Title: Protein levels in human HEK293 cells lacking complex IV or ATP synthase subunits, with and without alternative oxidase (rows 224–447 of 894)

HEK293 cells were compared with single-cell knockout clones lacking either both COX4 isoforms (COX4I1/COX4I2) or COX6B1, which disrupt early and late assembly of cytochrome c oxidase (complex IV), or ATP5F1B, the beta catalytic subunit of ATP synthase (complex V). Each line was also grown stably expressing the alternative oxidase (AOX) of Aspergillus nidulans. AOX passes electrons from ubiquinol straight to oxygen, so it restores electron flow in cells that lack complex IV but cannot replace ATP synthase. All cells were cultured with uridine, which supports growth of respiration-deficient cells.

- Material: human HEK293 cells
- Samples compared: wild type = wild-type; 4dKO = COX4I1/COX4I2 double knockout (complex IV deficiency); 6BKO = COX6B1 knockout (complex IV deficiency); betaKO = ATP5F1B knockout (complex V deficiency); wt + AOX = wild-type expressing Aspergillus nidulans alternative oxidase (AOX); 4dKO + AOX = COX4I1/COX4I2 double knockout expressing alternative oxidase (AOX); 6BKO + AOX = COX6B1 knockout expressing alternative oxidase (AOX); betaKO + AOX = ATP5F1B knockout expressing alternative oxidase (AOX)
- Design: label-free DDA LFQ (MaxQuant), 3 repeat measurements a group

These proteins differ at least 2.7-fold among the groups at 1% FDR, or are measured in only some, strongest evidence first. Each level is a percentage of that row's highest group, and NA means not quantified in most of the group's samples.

Symbol,Protein,wild type,4dKO,6BKO,betaKO,wt + AOX,4dKO + AOX,6BKO + AOX,betaKO + AOX
MRPS35,Small ribosomal subunit protein mS35,92,33,37,45,100,60,51,26
HSPA2,Heat shock-related 70 kDa protein 2,26,100,62,82,37,82,72,58
CAP2,Adenylyl cyclase-associated protein 2,34,38,77,83,20,38,97,100
MRPL23,Large ribosomal subunit protein uL23m,93,37,46,45,100,60,60,29
FLOT2,Flotillin-2,39,47,50,66,26,43,48,100
MYH14,Myosin-14,18,56,39,71,22,46,48,100
MRPS6,Small ribosomal subunit protein bS6m,100,33,35,35,97,44,44,32
PCK2,"Phosphoenolpyruvate carboxykinase [GTP], mitochondrial",41,83,60,100,21,51,42,91
HARS2,"Histidine--tRNA ligase, mitochondrial",82,14,35,55,100,13,22,33
TAX1BP1,Tax1-binding protein 1,48,14,16,35,100,58,86,23
MRPS12,Small ribosomal subunit protein uS12m,100,26,34,40,97,50,44,31
SDSL,Serine dehydratase-like,16,38,41,88,22,55,46,100
SELENBP1,Methanethiol oxidase,16,30,41,23,15,31,100,27
DOCK6,Dedicator of cytokinesis protein 6,19,100,53,84,18,55,42,69
SLC25A24,Mitochondrial adenyl nucleotide antiporter SLC25A24,34,89,42,78,34,81,53,100
COA4,"Cytochrome c oxidase assembly factor 4 homolog, mitochondrial",70,68,26,32,100,77,19,39
MRPL50,Large ribosomal subunit protein mL50,100,38,48,49,100,72,63,31
MRPS31,Small ribosomal subunit protein mS31,84,40,43,48,100,60,51,30
PRCP,Lysosomal Pro-X carboxypeptidase,34,72,37,49,33,82,50,100
MRPL34,Large ribosomal subunit protein bL34m,97,36,47,35,100,65,53,21
GNS,N-acetylglucosamine-6-sulfatase,28,49,44,56,29,49,51,100
SERPINB1,Leukocyte elastase inhibitor,10,81,63,77,10,87,99,100
ERMP1,Endoplasmic reticulum metallopeptidase 1,34,74,60,64,29,57,60,100
DAP3,Small ribosomal subunit protein mS29,97,33,42,52,100,64,65,25
NOP53,Ribosome biogenesis protein NOP53,90,36,35,43,100,43,34,22
VIM,Vimentin,30,76,78,100,33,68,74,93
CHCHD1,Small ribosomal subunit protein mS37,84,40,40,36,100,56,51,24
PRORP,Mitochondrial ribonuclease P catalytic subunit,94,20,29,26,100,24,22,14
PTCD3,Small ribosomal subunit protein mS39,94,39,46,53,100,62,56,31
SPINT1,Kunitz-type protease inhibitor 1,14,81,27,73,NA,75,38,100
CALCOCO2,Calcium-binding and coiled-coil domain-containing protein 2,67,15,20,51,100,54,69,31
CREG1,Protein CREG1,39,26,22,33,52,63,60,100
TRMT112,Multifunctional methyltransferase subunit TRM112-like protein,74,78,70,45,88,100,71,25
MRPS18B,Small ribosomal subunit protein mS40,94,29,37,50,100,51,47,30
TSPAN6,Tetraspanin-6,48,44,14,29,100,85,38,54
SCPEP1,Retinoid-inducible serine carboxypeptidase,68,81,58,100,58,68,46,25
ALDH2,"Aldehyde dehydrogenase, mitochondrial",41,100,82,71,35,80,80,70
NDUFS3,"NADH dehydrogenase [ubiquinone] iron-sulfur protein 3, mitochondrial",100,39,33,46,92,66,53,45
NDUFS7,"NADH dehydrogenase [ubiquinone] iron-sulfur protein 7, mitochondrial",100,36,28,51,97,62,53,43
APOOL,MICOS complex subunit MIC27,23,53,32,85,38,84,42,100
MAL2,Protein MAL2,37,100,30,78,22,93,28,92
EPDR1,Mammalian ependymin-related protein 1,22,74,47,80,36,79,71,100
MRPL37,Large ribosomal subunit protein mL37,100,36,41,45,100,68,63,27
MRPS34,Small ribosomal subunit protein mS34,100,35,42,51,92,51,47,36
CPS1,"Carbamoyl-phosphate synthase [ammonia], mitochondrial",13,30,15,100,13,39,27,100
MRPS33,Small ribosomal subunit protein mS33,95,18,32,39,100,56,50,26
NUBPL,Iron-sulfur cluster transfer protein NUBPL,99,23,NA,24,100,16,14,24
COQ6,"Ubiquinone biosynthesis monooxygenase COQ6, mitochondrial",95,27,35,35,100,43,66,32
MRPS28,Small ribosomal subunit protein bS1m,97,34,46,35,100,55,52,23
TSTD1,Thiosulfate:glutathione sulfurtransferase,36,27,42,73,NA,23,66,100
TXNDC15,Thioredoxin domain-containing protein 15,67,10,33,45,100,33,48,16
PLIN3,Perilipin-3,37,92,85,81,35,87,100,99
TRAP1,"Heat shock protein 75 kDa, mitochondrial",100,46,43,55,89,41,37,60
KCTD15,BTB/POZ domain-containing protein KCTD15,53,30,100,49,32,21,49,65
GFM1,"Elongation factor G, mitochondrial",96,65,60,49,100,75,65,27
MGST1,Microsomal glutathione S-transferase 1,25,63,33,NA,100,59,39,NA
HMGN5,High mobility group nucleosome-binding domain-containing protein 5,34,14,25,23,100,15,18,19
MRPL9,Large ribosomal subunit protein bL9m,98,42,48,51,100,77,66,30
ARID4A,AT-rich interactive domain-containing protein 4A,16,82,34,100,19,81,30,100
SLC1A4,Neutral amino acid transporter A,33,58,50,69,22,51,59,100
PANX1,Pannexin-1,45,100,47,58,26,98,38,54
CD320,CD320 antigen,65,27,26,33,100,41,57,19
CEP131,Centrosomal protein of 131 kDa,16,64,83,37,13,28,100,50
YAP1,Transcriptional coactivator YAP1,NA,100,77,59,16,84,52,74
LGALS3BP,Galectin-3-binding protein,55,45,30,57,62,51,37,100
MRPL43,Large ribosomal subunit protein mL43,100,32,37,45,100,68,55,24
NDUFS2,"NADH dehydrogenase [ubiquinone] iron-sulfur protein 2, mitochondrial",100,40,36,52,94,66,56,51
MRPL4,Large ribosomal subunit protein uL4m,98,36,44,41,100,71,61,28
SCARB1,Scavenger receptor class B member 1,69,24,13,28,100,29,49,23
C8orf82,UPF0598 protein C8orf82,100,27,45,27,55,24,41,33
ACOT1,Acyl-coenzyme A thioesterase 1,84,38,53,41,100,33,44,42
NDUFC1,"NADH dehydrogenase [ubiquinone] 1 subunit C1, mitochondrial",100,26,29,19,84,76,58,NA
NAGLU,Alpha-N-acetylglucosaminidase,22,41,22,75,20,45,48,100
NIBAN1,Protein Niban 1,29,53,62,72,27,60,70,100
LLGL2,LLGL scribble cell polarity complex component 2,31,94,40,74,18,100,76,75
ARHGEF12,Rho guanine nucleotide exchange factor 12,40,100,55,53,26,93,53,51
EDIL3,EGF-like repeat and discoidin I-like domain-containing protein 3,18,32,10,80,42,58,56,100
STOM,Stomatin,25,42,43,41,27,72,72,100
ARHGEF1,Rho guanine nucleotide exchange factor 1,62,93,36,100,58,93,33,92
KIFC1,Kinesin-like protein KIFC1,35,36,100,70,25,35,69,89
MYO6,Unconventional myosin-VI,57,85,83,81,34,74,81,100
BTN2A1,Butyrophilin subfamily 2 member A1,44,43,55,71,24,45,45,100
MKKS,Alternative protein MKKS,93,61,26,58,100,53,31,45
FLOT1,Flotillin-1,44,51,59,72,27,46,55,100
SMPDL3B,Acid sphingomyelinase-like phosphodiesterase 3b,29,100,48,81,29,82,53,84
CROT,Peroxisomal carnitine O-octanoyltransferase,26,91,72,75,29,95,61,100
NPC1,NPC intracellular cholesterol transporter 1,33,49,43,67,37,52,47,100
ANLN,Anillin,26,72,100,80,32,72,79,80
EEF1A2,Elongation factor 1-alpha 2,27,70,40,100,31,49,56,69
MRPS15,Small ribosomal subunit protein uS15m,92,18,31,31,100,43,48,23
RAI1,Retinoic acid-induced protein 1,100,41,37,40,87,12,8,56
ISYNA1,Inositol-3-phosphate synthase 1,54,32,89,43,44,33,100,37
CD59,CD59 glycoprotein,41,89,44,47,29,100,57,67
MRPS26,Small ribosomal subunit protein mS26,100,33,32,37,89,40,39,30
TP53,Cellular tumor antigen p53,100,68,34,62,65,65,31,61
PTS,6-pyruvoyl tetrahydrobiopterin synthase,34,97,59,42,27,100,51,36
SLIT2,Slit homolog 2 protein,42,13,35,17,34,28,66,100
TPP1,Tripeptidyl-peptidase 1,37,100,63,70,31,82,57,64
NEU1,Sialidase-1,99,40,30,63,84,75,100,35
TYMS,Thymidylate synthase,52,45,82,48,75,42,100,29
CTPS2,CTP synthase 2,30,100,44,37,56,92,66,33
MRPL46,Large ribosomal subunit protein mL46,95,50,57,50,100,67,51,32
FECH,"Ferrochelatase, mitochondrial",100,33,47,88,82,40,51,68
MRPL32,Large ribosomal subunit protein bL32m,100,36,45,37,90,60,60,29
POFUT2,GDP-fucose protein O-fucosyltransferase 2,20,60,83,59,25,63,100,76
TAGLN,Transgelin,NA,24,NA,100,NA,12,NA,23
COQ9,"Ubiquinone biosynthesis protein COQ9, mitochondrial",100,31,32,40,80,28,37,42
HDHD5,Haloacid dehalogenase-like hydrolase domain-containing 5,100,44,53,41,100,43,43,31
GGH,Gamma-glutamyl hydrolase,47,69,44,78,37,60,45,100
DARS2,"Aspartate--tRNA ligase, mitochondrial",100,73,55,52,91,90,70,28
RIC8A,Chaperone Ric-8A,34,96,59,59,30,100,71,63
IDI1,Isopentenyl-diphosphate Delta-isomerase 1,77,54,40,33,100,43,72,27
NUSAP1,Nucleolar and spindle-associated protein 1,37,53,100,47,24,36,64,63
GLB1,Beta-galactosidase,39,62,50,69,34,56,53,100
PSAP,Prosaposin,34,35,37,51,33,47,49,100
STX3,Syntaxin-3,27,71,47,46,23,86,60,100
CKS2,Cyclin-dependent kinases regulatory subunit 2,75,42,56,53,92,81,100,23
CAPN1,Calpain-1 catalytic subunit,40,92,50,52,26,100,67,61
RBBP9,Serine hydrolase RBBP9,100,83,14,50,90,65,17,53
MFSD10,Major facilitator superfamily domain-containing protein 10,43,100,67,77,25,72,82,79
GNL1,Guanine nucleotide-binding protein-like 1,56,63,92,93,37,64,100,99
S100A13,Protein S100-A13,25,100,61,87,27,78,68,45
IQGAP3,Ras GTPase-activating-like protein IQGAP3,26,69,74,31,28,100,87,10
CDC123,Translation initiation factor eIF2 assembly protein,89,76,66,70,100,94,75,15
B3GAT3,Galactosylgalactosylxylosylprotein 3-beta-glucuronosyltransferase 3,34,62,50,69,29,58,49,100
PSMF1,Proteasome inhibitor PI31 subunit,69,48,32,50,100,58,34,43
CAND2,Cullin-associated NEDD8-dissociated protein 2,34,86,62,100,30,89,81,90
STXBP2,Syntaxin-binding protein 2,39,79,68,68,37,88,79,100
PRC1,Protein regulator of cytokinesis 1,37,58,90,67,35,49,62,100
MRPL16,Large ribosomal subunit protein uL16m,100,36,38,35,87,64,57,16
MRPS17,Small ribosomal subunit protein uS17m,96,29,32,40,100,45,39,30
CGN,Cingulin,55,95,67,100,13,75,63,88
NAPRT,Nicotinate phosphoribosyltransferase,30,37,100,50,20,33,90,66
NDUFA6,NADH dehydrogenase [ubiquinone] 1 alpha subcomplex subunit 6,100,12,14,7,67,29,42,10
CUL7,Cullin-7,25,41,69,65,14,32,100,46
GSDME,Gasdermin-E,19,100,31,49,NA,62,55,53
MAPRE3,Microtubule-associated protein RP/EB family member 3,29,64,61,73,32,76,82,100
AS3MT,Arsenite methyltransferase,24,64,62,46,27,75,100,52
PPP1R18,Phostensin,13,50,40,100,NA,45,50,70
ETHE1,"Persulfide dioxygenase ETHE1, mitochondrial",19,86,23,74,44,100,24,72
PSPH,Phosphoserine phosphatase,51,67,100,67,26,50,69,93
SQLE,Squalene monooxygenase,65,50,44,43,100,35,29,24
SLC27A3,Long-chain fatty acid transport protein 3,18,34,76,29,13,13,100,92
H1-0,Histone H1.0,19,100,41,30,24,74,61,62
PLCB3,"1-phosphatidylinositol 4,5-bisphosphate phosphodiesterase beta-3",40,92,76,27,13,100,77,24
FAM169A,Soluble lamin-associated protein of 75 kDa,54,46,87,74,46,27,79,100
PCYOX1,Prenylcysteine oxidase 1,33,50,43,52,33,53,48,100
SPTBN2,"Spectrin beta chain, non-erythrocytic 2",50,100,28,47,26,63,33,44
MYO1C,Unconventional myosin-Ic,55,88,58,85,35,79,70,100
MRPL39,Large ribosomal subunit protein mL39,100,37,44,54,100,73,62,21
CD99,CD99 antigen,76,100,48,25,57,91,80,41
NDUFB11,"NADH dehydrogenase [ubiquinone] 1 beta subcomplex subunit 11, mitochondrial",80,71,57,57,100,97,74,19
MAP1B,Microtubule-associated protein 1B,51,47,80,84,40,35,66,100
AAMP,Angio-associated migratory cell protein,84,69,58,66,97,100,84,20
RIMOC1,RAB7A-interacting MON1-CCZ1 complex subunit 1,80,21,92,73,88,46,100,85
TNKS1BP1,182 kDa tankyrase-1-binding protein,49,100,62,79,29,89,48,65
RAB27B,Ras-related protein Rab-27B,23,37,41,56,26,43,71,100
EPCAM,Epithelial cell adhesion molecule,53,100,22,68,9,78,35,56
MRPS22,Small ribosomal subunit protein mS22,96,39,46,50,100,58,54,37
MRPL48,Large ribosomal subunit protein mL48,100,44,50,44,95,64,55,28
NOB1,RNA-binding protein NOB1,100,59,45,52,82,69,43,22
MRPL44,Large ribosomal subunit protein mL44,91,38,44,52,100,72,60,34
ERAL1,"GTPase Era, mitochondrial",100,9,18,27,81,33,43,NA
IFNGR1,Interferon gamma receptor 1,81,14,15,21,100,28,32,42
TAMM41,"Phosphatidate cytidylyltransferase, mitochondrial",91,63,36,63,100,77,35,62
HTATIP2,Protein HTATIP2,25,73,30,33,38,100,62,64
COX4I1,"Cytochrome c oxidase subunit 4 isoform 1, mitochondrial",96,NA,49,44,100,NA,61,34
UGGT2,UDP-glucose:glycoprotein glucosyltransferase 2,36,65,42,100,28,65,60,98
MRPL21,Large ribosomal subunit protein bL21m,99,34,48,44,100,60,51,26
CANX,Calnexin,55,35,59,53,65,39,52,100
BMPR2,Bone morphogenetic protein receptor type-2,88,41,20,62,80,88,100,NA
AGA,N(4)-(beta-N-acetylglucosaminyl)-L-asparaginase,38,83,18,66,NA,66,25,100
PHYH,"Phytanoyl-CoA dioxygenase, peroxisomal",22,94,22,47,22,100,43,62
OXNAD1,Oxidoreductase NAD-binding domain-containing protein 1,52,100,NA,13,61,66,7,72
ZCCHC3,Zinc finger CCHC domain-containing protein 3,86,39,31,48,100,46,18,46
MRPL27,Large ribosomal subunit protein bL27m,100,19,19,NA,74,50,35,NA
EML2,Echinoderm microtubule-associated protein-like 2,34,88,75,83,31,95,89,100
S100A11,Protein S100-A11,23,100,56,74,26,64,63,79
ERO1B,ERO1-like protein beta,39,74,53,60,28,59,61,100
FBXO5,F-box only protein 5,36,26,100,44,30,34,84,22
PAPSS2,Bifunctional 3'-phosphoadenosine 5'-phosphosulfate synthase 2,43,59,100,70,28,74,97,98
TPD52L1,Tumor protein D53,50,80,97,79,33,73,76,100
PON2,Serum paraoxonase/arylesterase 2,37,98,59,68,40,79,65,100
PTPMT1,Phosphatidylglycerophosphatase and protein-tyrosine phosphatase 1,46,100,53,32,36,92,50,30
PLP2,Proteolipid protein 2,35,88,60,100,51,77,69,98
GK/GK3,Glycerol kinase,23,47,NA,15,100,50,7,15
MBOAT7,Membrane-bound acylglycerophosphatidylinositol O-acyltransferase MBOAT7,40,100,67,67,37,77,73,91
PGM2L1,"Glucose 1,6-bisphosphate synthase",9,100,25,38,8,75,27,30
CBS,Cystathionine beta-synthase,65,59,100,84,30,38,85,57
PALLD,Palladin,38,95,66,100,25,81,65,74
ITPR3,"Inositol 1,4,5-trisphosphate-gated calcium channel ITPR3",58,86,61,90,35,63,58,100
MRPS25,Small ribosomal subunit protein mS25,96,39,39,56,100,61,51,37
CRAT,Carnitine O-acetyltransferase,41,96,100,NA,14,77,60,NA
MRPS27,Small ribosomal subunit protein mS27,97,36,44,50,100,54,51,38
NUP210,Nuclear pore membrane glycoprotein 210,54,100,49,81,33,76,56,98
THEM6,Protein THEM6,100,6,29,10,53,NA,14,31
ANO6,Anoctamin-6,49,86,61,80,21,81,61,100
ATP2B4,Plasma membrane calcium-transporting ATPase 4,32,46,36,66,37,29,45,100
SH3BGRL3,SH3 domain-binding glutamic acid-rich-like protein 3,41,100,78,77,34,76,88,91
NSDHL,"Sterol-4-alpha-carboxylate 3-dehydrogenase, decarboxylating",72,39,37,42,100,48,39,47
MRPL45,Large ribosomal subunit protein mL45,100,33,42,34,95,64,54,23
EPS8L2,Epidermal growth factor receptor kinase substrate 8-like protein 2,36,100,22,19,32,75,25,11
ACP2,Lysosomal acid phosphatase,43,100,45,66,35,89,51,96
DTD1,D-aminoacyl-tRNA deacylase 1,100,79,NA,71,86,79,28,81
ENDOD1,Endonuclease domain-containing 1 protein,42,77,45,64,16,72,43,100
ATPAF1,ATP synthase mitochondrial F1 complex assembly factor 1,92,100,82,46,99,84,70,37
HACL1,2-hydroxyacyl-CoA lyase 1,68,100,47,79,72,80,34,76
CDC42EP1,Cdc42 effector protein 1,25,100,43,55,23,53,24,38
UBE2T,Ubiquitin-conjugating enzyme E2 T,86,63,80,75,92,85,100,22
SDF2,Stromal cell-derived factor 2,32,58,45,72,27,54,51,100
TRMT61A,tRNA (adenine(58)-N(1))-methyltransferase catalytic subunit TRMT61A,80,48,22,57,100,44,13,43
XPNPEP3,Xaa-Pro aminopeptidase 3,69,30,30,37,100,37,33,30
NEO1,Neogenin,78,17,26,21,100,30,55,29
COX19,Cytochrome c oxidase assembly protein COX19,78,24,NA,65,100,79,82,70
GADD45GIP1,Large ribosomal subunit protein mL64,100,36,39,37,97,61,56,23
TIMM17A,Mitochondrial import inner membrane translocase subunit Tim17-A,79,61,36,67,82,100,54,20
RAB32,Ras-related protein Rab-32,33,81,64,80,45,100,77,90
ATAD5,ATPase family AAA domain-containing protein 5,80,46,37,57,100,41,25,18
UQCC1,Ubiquinol-cytochrome c reductase complex assembly factor 1,90,29,38,38,100,44,40,46
LZTS2,Leucine zipper putative tumor suppressor 2,40,73,69,86,26,63,67,100
KIAA1671,Uncharacterized protein KIAA1671,37,100,28,43,17,82,17,45
MRS2,"Magnesium transporter MRS2 homolog, mitochondrial",36,58,65,85,28,NA,30,100
ITPA,Inosine triphosphate pyrophosphatase,84,70,40,66,100,73,35,66
PDF,"Peptide deformylase, mitochondrial",100,24,35,35,46,26,29,29